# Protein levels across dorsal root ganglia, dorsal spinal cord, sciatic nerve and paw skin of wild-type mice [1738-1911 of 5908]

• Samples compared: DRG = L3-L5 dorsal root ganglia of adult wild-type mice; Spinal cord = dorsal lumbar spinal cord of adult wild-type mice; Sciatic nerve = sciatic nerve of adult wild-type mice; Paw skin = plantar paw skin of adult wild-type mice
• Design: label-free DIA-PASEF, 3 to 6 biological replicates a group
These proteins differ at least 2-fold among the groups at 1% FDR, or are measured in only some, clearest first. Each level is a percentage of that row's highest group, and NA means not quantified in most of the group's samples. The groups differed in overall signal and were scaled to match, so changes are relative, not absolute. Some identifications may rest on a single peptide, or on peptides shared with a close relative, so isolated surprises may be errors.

• Gpd2 Glycerol-3-phosphate dehydrogenase, mitochondrial  DRG = 29, Spinal cord = 100, Sciatic nerve = 30, Paw skin = 15
• Mettl14 N(6)-adenosine-methyltransferase non-catalytic subunit METTL14  DRG = 38, Spinal cord = 100, Sciatic nerve = NA, Paw skin = 16
• Ndufs8 NADH dehydrogenase [ubiquinone] iron-sulfur protein 8, mitochondrial  DRG = 43, Spinal cord = 100, Sciatic nerve = 33, Paw skin = 18
• Zc3hav1 Zinc finger CCCH-type antiviral protein 1  DRG = 43, Spinal cord = 18, Sciatic nerve = 55, Paw skin = 100
• Mpi Mannose-6-phosphate isomerase  DRG = 34, Spinal cord = 74, Sciatic nerve = 100, Paw skin = 20
• Rpl10 Large ribosomal subunit protein uL16  DRG = 100, Spinal cord = 38, Sciatic nerve = 15, Paw skin = 99
• Rtn4ip1 NAD(P)H oxidoreductase RTN4IP1, mitochondrial  DRG = 62, Spinal cord = 100, Sciatic nerve = 35, Paw skin = 23
• Pomgnt2 Protein O-linked-mannose beta-1,4-N-acetylglucosaminyltransferase 2  DRG = 100, Spinal cord = 62, Sciatic nerve = 24, Paw skin = NA
• Map7 Ensconsin  DRG = 65, Spinal cord = 40, Sciatic nerve = 17, Paw skin = 100
• Elavl4 ELAV-like protein 4  DRG = 100, Spinal cord = 19, Sciatic nerve = NA, Paw skin = NA
• Cyrib CYFIP-related Rac1 interactor B  DRG = 25, Spinal cord = 100, Sciatic nerve = 96, Paw skin = 19
• Serinc5 Serine incorporator 5  DRG = 57, Spinal cord = 100, Sciatic nerve = 75, Paw skin = 16
• Riok3 Serine/threonine-protein kinase RIO3  DRG = 30, Spinal cord = NA, Sciatic nerve = 15, Paw skin = 100
• Mpzl2 Myelin protein zero-like protein 2  DRG = 12, Spinal cord = NA, Sciatic nerve = 15, Paw skin = 100
• Slc27a1 Long-chain fatty acid transport protein 1  DRG = 96, Spinal cord = 69, Sciatic nerve = 100, Paw skin = 21
• Gsdmd Gasdermin-D  DRG = 60, Spinal cord = 17, Sciatic nerve = 100, Paw skin = 91
• Synpo2 Synaptopodin-2  DRG = 9, Spinal cord = 8, Sciatic nerve = 100, Paw skin = 82
• Utp15 U3 small nucleolar RNA-associated protein 15 homolog  DRG = 36, Spinal cord = 13, Sciatic nerve = NA, Paw skin = 100
• Aldh6a1 Methylmalonate-semialdehyde/malonate-semialdehyde dehydrogenase [acylating], mitochondrial  DRG = 34, Spinal cord = 47, Sciatic nerve = 100, Paw skin = 25
• Rps27/Rps27l Small ribosomal subunit protein eS27  DRG = 90, Spinal cord = 32, Sciatic nerve = 20, Paw skin = 100
• Tmem65 Transmembrane protein 65  DRG = 47, Spinal cord = 100, Sciatic nerve = 28, Paw skin = 26
• Sec23b Protein transport protein Sec23B  DRG = 40, Spinal cord = 23, Sciatic nerve = 24, Paw skin = 100
• Plin2 Perilipin-2  DRG = 11, Spinal cord = NA, Sciatic nerve = NA, Paw skin = 100
• Ctss Cathepsin S  DRG = 30, Spinal cord = 21, Sciatic nerve = 100, Paw skin = 83
• Vps52 Vacuolar protein sorting-associated protein 52 homolog  DRG = 38, Spinal cord = 100, Sciatic nerve = 33, Paw skin = 26
• Cnnm3 Metal transporter CNNM3  DRG = 100, Spinal cord = 25, Sciatic nerve = 56, Paw skin = 37
• Htra1 Serine protease HTRA1  DRG = 88, Spinal cord = 100, Sciatic nerve = 57, Paw skin = 21
• Stx2 Syntaxin-2  DRG = 100, Spinal cord = 28, Sciatic nerve = 24, Paw skin = NA
• Aimp2 Aminoacyl tRNA synthase complex-interacting multifunctional protein 2  DRG = 100, Spinal cord = 23, Sciatic nerve = 18, Paw skin = 36
• Aplp1 Amyloid beta precursor like protein 1  DRG = 17, Spinal cord = 100, Sciatic nerve = 22, Paw skin = NA
• Psmc1 26S proteasome regulatory subunit 4  DRG = 68, Spinal cord = 49, Sciatic nerve = 26, Paw skin = 100
• Borcs5 BLOC-1-related complex subunit 5  DRG = 34, Spinal cord = 100, Sciatic nerve = 42, Paw skin = 17
• Arhgef10l Rho guanine nucleotide exchange factor 10-like protein  DRG = 30, Spinal cord = 20, Sciatic nerve = 41, Paw skin = 100
• Pum1 Pumilio homolog 1  DRG = 47, Spinal cord = 100, Sciatic nerve = 90, Paw skin = 21
• Ndufa8 NADH dehydrogenase [ubiquinone] 1 alpha subcomplex subunit 8  DRG = 59, Spinal cord = 100, Sciatic nerve = 33, Paw skin = 15
• Dock10 Dedicator of cytokinesis protein 10  DRG = 22, Spinal cord = 34, Sciatic nerve = 100, Paw skin = NA
• Spats2 Spermatogenesis-associated serine-rich protein 2  DRG = 100, Spinal cord = 22, Sciatic nerve = 19, Paw skin = 42
• Top3b DNA topoisomerase 3-beta-1  DRG = 100, Spinal cord = 27, Sciatic nerve = 45, Paw skin = 91
• Ppp1r14a Protein phosphatase 1 regulatory subunit 14A  DRG = NA, Spinal cord = 100, Sciatic nerve = NA, Paw skin = 6
• Copb2 Coatomer subunit beta'  DRG = 90, Spinal cord = 28, Sciatic nerve = 52, Paw skin = 100
• Arhgap39 Rho GTPase-activating protein 39  DRG = 28, Spinal cord = 21, Sciatic nerve = 100, Paw skin = NA
• Stard3nl STARD3 N-terminal-like protein  DRG = 100, Spinal cord = 58, Sciatic nerve = 56, Paw skin = 15
• Isg15 Ubiquitin-like protein ISG15  DRG = 64, Spinal cord = 13, Sciatic nerve = 100, Paw skin = 17
• Fbl rRNA 2'-O-methyltransferase fibrillarin  DRG = 49, Spinal cord = 22, Sciatic nerve = 41, Paw skin = 100
• Aatf Protein AATF  DRG = 20, Spinal cord = 14, Sciatic nerve = NA, Paw skin = 100
• Rab34 Ras-related protein Rab-34  DRG = 47, Spinal cord = 39, Sciatic nerve = 100, Paw skin = 23
• Aldh1b1 Aldehyde dehydrogenase X, mitochondrial  DRG = 24, Spinal cord = 100, Sciatic nerve = 21, Paw skin = 25
• Palm Paralemmin-1  DRG = 36, Spinal cord = 100, Sciatic nerve = 100, Paw skin = 26
• Tm9sf2 Transmembrane 9 superfamily member 2  DRG = 100, Spinal cord = 30, Sciatic nerve = 24, Paw skin = 60
• Srp54 Signal recognition particle subunit SRP54  DRG = 68, Spinal cord = 27, Sciatic nerve = 29, Paw skin = 100
• Ndufaf1 Complex I intermediate-associated protein 30, mitochondrial  DRG = 100, Spinal cord = 68, Sciatic nerve = 21, Paw skin = 21
• Cops5 COP9 signalosome complex subunit 5  DRG = 52, Spinal cord = 89, Sciatic nerve = 100, Paw skin = 28
• Camsap2 Calmodulin-regulated spectrin-associated protein 2  DRG = 42, Spinal cord = 36, Sciatic nerve = 100, Paw skin = 25
• Rpl23 Large ribosomal subunit protein uL14  DRG = 100, Spinal cord = 25, Sciatic nerve = 23, Paw skin = 71
• Ik Protein Red  DRG = 100, Spinal cord = 29, Sciatic nerve = 24, Paw skin = 68
• Abcb8 Mitochondrial potassium channel ATP-binding subunit  DRG = 51, Spinal cord = 100, Sciatic nerve = 40, Paw skin = 22
• Rala/Ralb Ras-related protein Ral-A  DRG = 38, Spinal cord = 90, Sciatic nerve = 100, Paw skin = 23
• Grsf1 G-rich sequence factor 1  DRG = 100, Spinal cord = 42, Sciatic nerve = 23, Paw skin = 24
• Impdh2 Inosine-5'-monophosphate dehydrogenase 2  DRG = 37, Spinal cord = 56, Sciatic nerve = 26, Paw skin = 100
• Copa Coatomer subunit alpha  DRG = 78, Spinal cord = 29, Sciatic nerve = 38, Paw skin = 100
• Naga Alpha-N-acetylgalactosaminidase  DRG = 56, Spinal cord = 24, Sciatic nerve = 63, Paw skin = 100
• Cnot2 CCR4-NOT transcription complex subunit 2  DRG = 43, Spinal cord = 14, Sciatic nerve = 39, Paw skin = 100
• Rgs7 Regulator of G-protein signaling 7  DRG = 100, Spinal cord = 91, Sciatic nerve = 17, Paw skin = NA
• Cd163 Scavenger receptor cysteine-rich type 1 protein M130  DRG = 16, Spinal cord = NA, Sciatic nerve = 100, Paw skin = 99
• Mrps31 Small ribosomal subunit protein mS31  DRG = 100, Spinal cord = 91, Sciatic nerve = 17, Paw skin = 71
• Acsl3 Fatty acid CoA ligase Acsl3  DRG = 63, Spinal cord = 100, Sciatic nerve = 28, Paw skin = 17
• Nptx1 Neuronal pentraxin-1  DRG = 31, Spinal cord = 100, Sciatic nerve = 15, Paw skin = NA
• Idh3g Isocitrate dehydrogenase [NAD] subunit gamma 1, mitochondrial  DRG = 32, Spinal cord = 100, Sciatic nerve = 33, Paw skin = 19
• Mob1a/Mob1b MOB kinase activator 1A  DRG = 39, Spinal cord = 21, Sciatic nerve = 100, Paw skin = 95
• Cox15 Heme A synthase COX15  DRG = 77, Spinal cord = 100, Sciatic nerve = 16, Paw skin = NA
• Nop56 Nucleolar protein 56  DRG = 41, Spinal cord = 25, Sciatic nerve = 28, Paw skin = 100
• Pon1 Serum paraoxonase/arylesterase 1  DRG = 24, Spinal cord = 10, Sciatic nerve = 100, Paw skin = 32
• Hmox1 Heme oxygenase 1  DRG = 55, Spinal cord = 18, Sciatic nerve = 100, Paw skin = 73
• Ndufb6 NADH dehydrogenase [ubiquinone] 1 beta subcomplex subunit 6  DRG = 35, Spinal cord = 100, Sciatic nerve = 32, Paw skin = 17
• Ifitm3 Interferon-induced transmembrane protein 3  DRG = 53, Spinal cord = 16, Sciatic nerve = 100, Paw skin = 78
• Ckap4 Cytoskeleton-associated protein 4  DRG = 67, Spinal cord = 24, Sciatic nerve = 52, Paw skin = 100
• Zdhhc6 Palmitoyltransferase ZDHHC6  DRG = 100, Spinal cord = 14, Sciatic nerve = NA, Paw skin = 19
• Pde1a Dual specificity calcium/calmodulin-dependent 3',5'-cyclic nucleotide phosphodiesterase 1A  DRG = 22, Spinal cord = 100, Sciatic nerve = 27, Paw skin = NA
• Twf1 Twinfilin-1  DRG = 23, Spinal cord = 55, Sciatic nerve = 38, Paw skin = 100
• Plekhm2 Pleckstrin homology domain-containing family M member 2  DRG = 27, Spinal cord = 18, Sciatic nerve = 100, Paw skin = 19
• Ccnt1 Cyclin-T1  DRG = 16, Spinal cord = 8, Sciatic nerve = NA, Paw skin = 100
• Pspc1 Paraspeckle component 1  DRG = 85, Spinal cord = 100, Sciatic nerve = 27, Paw skin = 40
• Mthfd1 C-1-tetrahydrofolate synthase, cytoplasmic  DRG = 26, Spinal cord = 100, Sciatic nerve = 65, Paw skin = 49
• Rpl22 Large ribosomal subunit protein eL22  DRG = 100, Spinal cord = 27, Sciatic nerve = 26, Paw skin = 99
• Prpf4 U4/U6 small nuclear ribonucleoprotein Prp4  DRG = 77, Spinal cord = 100, Sciatic nerve = 26, Paw skin = 63
• Uap1l1 UDP-N-acetylhexosamine pyrophosphorylase-like protein 1  DRG = 32, Spinal cord = 24, Sciatic nerve = 100, Paw skin = 37
• Carns1 Carnosine synthase 1  DRG = 33, Spinal cord = 60, Sciatic nerve = 100, Paw skin = 17
• Ap2s1 AP-2 complex subunit sigma  DRG = 34, Spinal cord = 100, Sciatic nerve = 39, Paw skin = 20
• Smc2 Structural maintenance of chromosomes protein 2  DRG = 5, Spinal cord = NA, Sciatic nerve = NA, Paw skin = 100
• Ankfy1 Rabankyrin-5  DRG = 100, Spinal cord = 26, Sciatic nerve = 78, Paw skin = 40
• Serpina3n Serine protease inhibitor A3N  DRG = 37, Spinal cord = 8, Sciatic nerve = 100, Paw skin = 73
• Ablim3 Actin-binding LIM protein 3  DRG = 19, Spinal cord = 100, Sciatic nerve = 17, Paw skin = NA
• Wdr6 tRNA (34-2'-O)-methyltransferase regulator WDR6  DRG = 48, Spinal cord = 100, Sciatic nerve = 23, Paw skin = 28
• Cycs Cytochrome c, somatic  DRG = 35, Spinal cord = 100, Sciatic nerve = 31, Paw skin = 17
• Gpx4 Phospholipid hydroperoxide glutathione peroxidase GPX4  DRG = 39, Spinal cord = 100, Sciatic nerve = 79, Paw skin = 23
• Gspt1/Gspt2 Eukaryotic peptide chain release factor GTP-binding subunit ERF3A  DRG = 27, Spinal cord = 50, Sciatic nerve = 100, Paw skin = 51
• Cyp2f2 Cytochrome P450 2F2  DRG = 7, Spinal cord = NA, Sciatic nerve = 30, Paw skin = 100
• Mrrf Ribosome-recycling factor, mitochondrial  DRG = 51, Spinal cord = 100, Sciatic nerve = 35, Paw skin = 26
• Ddx56 Probable ATP-dependent RNA helicase DDX56  DRG = 64, Spinal cord = 16, Sciatic nerve = 31, Paw skin = 100
• Psmc4 26S proteasome regulatory subunit 6B  DRG = 35, Spinal cord = 26, Sciatic nerve = 36, Paw skin = 100
• Aacs Acetoacetyl-CoA synthetase  DRG = 50, Spinal cord = 27, Sciatic nerve = 100, Paw skin = 51
• Hdac5 Histone deacetylase 5  DRG = 14, Spinal cord = 100, Sciatic nerve = 15, Paw skin = 63
• Cog1 Conserved oligomeric Golgi complex subunit 1  DRG = 100, Spinal cord = 42, Sciatic nerve = 25, Paw skin = 66
• Zc3h15 Zinc finger CCCH domain-containing protein 15  DRG = 69, Spinal cord = 21, Sciatic nerve = 100, Paw skin = 90
• Hace1 E3 ubiquitin-protein ligase HACE1  DRG = 56, Spinal cord = 100, Sciatic nerve = 19, Paw skin = 24
• Rab4a Ras-related protein Rab-4A  DRG = 100, Spinal cord = 84, Sciatic nerve = 35, Paw skin = 22
• Thsd7a Thrombospondin type-1 domain-containing protein 7A  DRG = 20, Spinal cord = 100, Sciatic nerve = 19, Paw skin = NA
• Scamp2 Secretory carrier-associated membrane protein 2  DRG = 36, Spinal cord = 20, Sciatic nerve = 56, Paw skin = 100
• Ppic Peptidyl-prolyl cis-trans isomerase C  DRG = 19, Spinal cord = NA, Sciatic nerve = 43, Paw skin = 100
• Pdia6 Protein disulfide-isomerase A6  DRG = 80, Spinal cord = 26, Sciatic nerve = 54, Paw skin = 100
• Abcd3 ATP-binding cassette sub-family D member 3  DRG = 59, Spinal cord = 50, Sciatic nerve = 25, Paw skin = 100
• Shmt2 Serine hydroxymethyltransferase, mitochondrial  DRG = 29, Spinal cord = 34, Sciatic nerve = 26, Paw skin = 100
• Apex1 DNA repair nuclease/redox regulator APEX1  DRG = 35, Spinal cord = 27, Sciatic nerve = 19, Paw skin = 100
• Maob Amine oxidase [flavin-containing] B  DRG = 21, Spinal cord = 100, Sciatic nerve = 59, Paw skin = 41
• Bin1 Myc box-dependent-interacting protein 1  DRG = 19, Spinal cord = 100, Sciatic nerve = 46, Paw skin = 19
• Usp15 Ubiquitin carboxyl-terminal hydrolase 15  DRG = 100, Spinal cord = 27, Sciatic nerve = 38, Paw skin = 52
• Kctd16 BTB/POZ domain-containing protein KCTD16  DRG = 69, Spinal cord = 100, Sciatic nerve = 19, Paw skin = NA
• Rpn2 Dolichyl-diphosphooligosaccharide--protein glycosyltransferase subunit 2  DRG = 100, Spinal cord = 21, Sciatic nerve = 49, Paw skin = 66
• Gde1 Glycerophosphodiester phosphodiesterase 1  DRG = 100, Spinal cord = 93, Sciatic nerve = 25, Paw skin = 21
• Cap2 Adenylyl cyclase-associated protein 2  DRG = 18, Spinal cord = 100, Sciatic nerve = 41, Paw skin = 23
• Tm7sf2 Delta(14)-sterol reductase TM7SF2  DRG = 100, Spinal cord = 17, Sciatic nerve = 18, Paw skin = NA
• Spryd4 SPRY domain-containing protein 4  DRG = 39, Spinal cord = 76, Sciatic nerve = 21, Paw skin = 100
• Prph/Vim Peripherin  DRG = 36, Spinal cord = 15, Sciatic nerve = 100, Paw skin = 48
• Cpsf1 Cleavage and polyadenylation specificity factor subunit 1  DRG = 42, Spinal cord = 30, Sciatic nerve = 22, Paw skin = 100
• Papola Poly(A) polymerase alpha  DRG = 52, Spinal cord = 66, Sciatic nerve = 19, Paw skin = 100
• Eif3c Eukaryotic translation initiation factor 3 subunit C  DRG = 77, Spinal cord = 28, Sciatic nerve = 37, Paw skin = 100
• G6pdx Glucose-6-phosphate 1-dehydrogenase X  DRG = 28, Spinal cord = 44, Sciatic nerve = 64, Paw skin = 100
• Svep1 Sushi, von Willebrand factor type A, EGF and pentraxin domain-containing protein 1  DRG = 14, Spinal cord = NA, Sciatic nerve = 100, Paw skin = NA
• Rsu1 Ras suppressor protein 1  DRG = 44, Spinal cord = 33, Sciatic nerve = 100, Paw skin = 25
• Lpcat2 Lysophosphatidylcholine acyltransferase 2  DRG = 14, Spinal cord = 46, Sciatic nerve = 26, Paw skin = 100
• Usp25 Ubiquitin carboxyl-terminal hydrolase 25  DRG = 40, Spinal cord = 100, Sciatic nerve = 27, Paw skin = 34
• Eif2d Eukaryotic translation initiation factor 2D  DRG = 33, Spinal cord = 19, Sciatic nerve = 63, Paw skin = 100
• Bysl Bystin  DRG = 28, Spinal cord = 12, Sciatic nerve = NA, Paw skin = 100
• Pip5k1c Phosphatidylinositol 4-phosphate 5-kinase type-1 gamma  DRG = 81, Spinal cord = 100, Sciatic nerve = 31, Paw skin = NA
• Rpf2 Ribosome production factor 2 homolog  DRG = 45, Spinal cord = 35, Sciatic nerve = 16, Paw skin = 100
• Lynx1 Ly-6/neurotoxin-like protein 1  DRG = 13, Spinal cord = 100, Sciatic nerve = 49, Paw skin = NA
• Rogdi Protein rogdi homolog  DRG = 27, Spinal cord = 100, Sciatic nerve = 31, Paw skin = NA
• Npm3 Nucleoplasmin-3  DRG = 13, Spinal cord = 12, Sciatic nerve = NA, Paw skin = 100
• Lancl2 LanC-like protein 2  DRG = 33, Spinal cord = 100, Sciatic nerve = 51, Paw skin = 21
• Ints6 Integrator complex subunit 6  DRG = 100, Spinal cord = 13, Sciatic nerve = NA, Paw skin = 77
• Stt3a Dolichyl-diphosphooligosaccharide--protein glycosyltransferase subunit STT3A  DRG = 46, Spinal cord = 20, Sciatic nerve = 22, Paw skin = 100
• Plxnb3 Plexin-B3  DRG = 38, Spinal cord = 21, Sciatic nerve = 100, Paw skin = NA
• Th Tyrosine 3-monooxygenase  DRG = 19, Spinal cord = 20, Sciatic nerve = 100, Paw skin = NA
• Herc4 Probable E3 ubiquitin-protein ligase HERC4  DRG = 27, Spinal cord = 28, Sciatic nerve = 59, Paw skin = 100
• Nsdhl Sterol-4-alpha-carboxylate 3-dehydrogenase, decarboxylating  DRG = 100, Spinal cord = 28, Sciatic nerve = 44, Paw skin = 30
• Cdc42bpa Serine/threonine-protein kinase MRCK alpha  DRG = 100, Spinal cord = 79, Sciatic nerve = 91, Paw skin = 24
• Creld1 Protein disulfide isomerase Creld1  DRG = 100, Spinal cord = 33, Sciatic nerve = 22, Paw skin = 12
• Unc119b Protein unc-119 homolog B  DRG = 79, Spinal cord = 21, Sciatic nerve = 94, Paw skin = 100
• Tbcc Tubulin-specific chaperone C  DRG = 33, Spinal cord = 37, Sciatic nerve = 100, Paw skin = 26
• Pak1/Pak2/Pak3 Serine/threonine-protein kinase PAK 1  DRG = 53, Spinal cord = 100, Sciatic nerve = 76, Paw skin = 24
• Hddc3 Guanosine-3',5'-bis(diphosphate) 3'-pyrophosphohydrolase MESH1  DRG = 14, Spinal cord = 54, Sciatic nerve = 100, Paw skin = NA
• Gnas  DRG = 65, Spinal cord = 100, Sciatic nerve = 100, Paw skin = 23
• Hnmt Histamine N-methyltransferase  DRG = 30, Spinal cord = 100, Sciatic nerve = 49, Paw skin = 25
• Plbd2 Putative phospholipase B-like 2  DRG = 100, Spinal cord = 55, Sciatic nerve = 46, Paw skin = 22
• Cltb Clathrin light chain B  DRG = 39, Spinal cord = 100, Sciatic nerve = 37, Paw skin = 17
• Dnajb1 DnaJ homolog subfamily B member 1  DRG = 49, Spinal cord = 61, Sciatic nerve = 28, Paw skin = 100
• Hcn4 Potassium/sodium hyperpolarization-activated cyclic nucleotide-gated channel 4  DRG = 19, Spinal cord = 22, Sciatic nerve = 100, Paw skin = NA
• Sh3bp1 SH3 domain-binding protein 1  DRG = 21, Spinal cord = 19, Sciatic nerve = 20, Paw skin = 100
• Nop16 Nucleolar protein 16  DRG = 90, Spinal cord = 17, Sciatic nerve = 20, Paw skin = 100
• Pafah1b1 Platelet-activating factor acetylhydrolase IB subunit beta  DRG = 29, Spinal cord = 100, Sciatic nerve = 75, Paw skin = 34
• Acad8 Isobutyryl-CoA dehydrogenase, mitochondrial  DRG = 43, Spinal cord = 37, Sciatic nerve = 100, Paw skin = 25
• Alad Delta-aminolevulinic acid dehydratase  DRG = 48, Spinal cord = 70, Sciatic nerve = 100, Paw skin = 24
• Nucks1 Nuclear ubiquitous casein and cyclin-dependent kinase substrate 1  DRG = 49, Spinal cord = 10, Sciatic nerve = 28, Paw skin = 100
• Strada STE20-related kinase adapter protein alpha  DRG = 46, Spinal cord = 100, Sciatic nerve = 18, Paw skin = 34
• Nckap1l Nck-associated protein 1-like  DRG = 33, Spinal cord = 18, Sciatic nerve = 30, Paw skin = 100
• Zc2hc1a Zinc finger C2HC domain-containing protein 1A  DRG = 40, Spinal cord = 81, Sciatic nerve = 100, Paw skin = 21
• Raly RNA-binding protein Raly  DRG = 87, Spinal cord = 29, Sciatic nerve = 35, Paw skin = 100
• Vat1 Synaptic vesicle membrane protein VAT-1 homolog  DRG = 32, Spinal cord = 27, Sciatic nerve = 100, Paw skin = 41
• Dysf Dysferlin  DRG = 100, Spinal cord = 22, Sciatic nerve = 89, Paw skin = 39
• Mboat2 Membrane-bound glycerophospholipid O-acyltransferase 2  DRG = 100, Spinal cord = 83, Sciatic nerve = 19, Paw skin = 33
• Cpsf7 Cleavage and polyadenylation specificity factor subunit 7  DRG = 49, Spinal cord = 25, Sciatic nerve = 100, Paw skin = 79
• Atp12a Potassium-transporting ATPase alpha chain 2  DRG = 10, Spinal cord = 100, Sciatic nerve = 42, Paw skin = NA
• Tmem163 Transmembrane protein 163  DRG = 9, Spinal cord = 100, Sciatic nerve = NA, Paw skin = NA
• Dhcr7 7-dehydrocholesterol reductase  DRG = 70, Spinal cord = 29, Sciatic nerve = 18, Paw skin = 100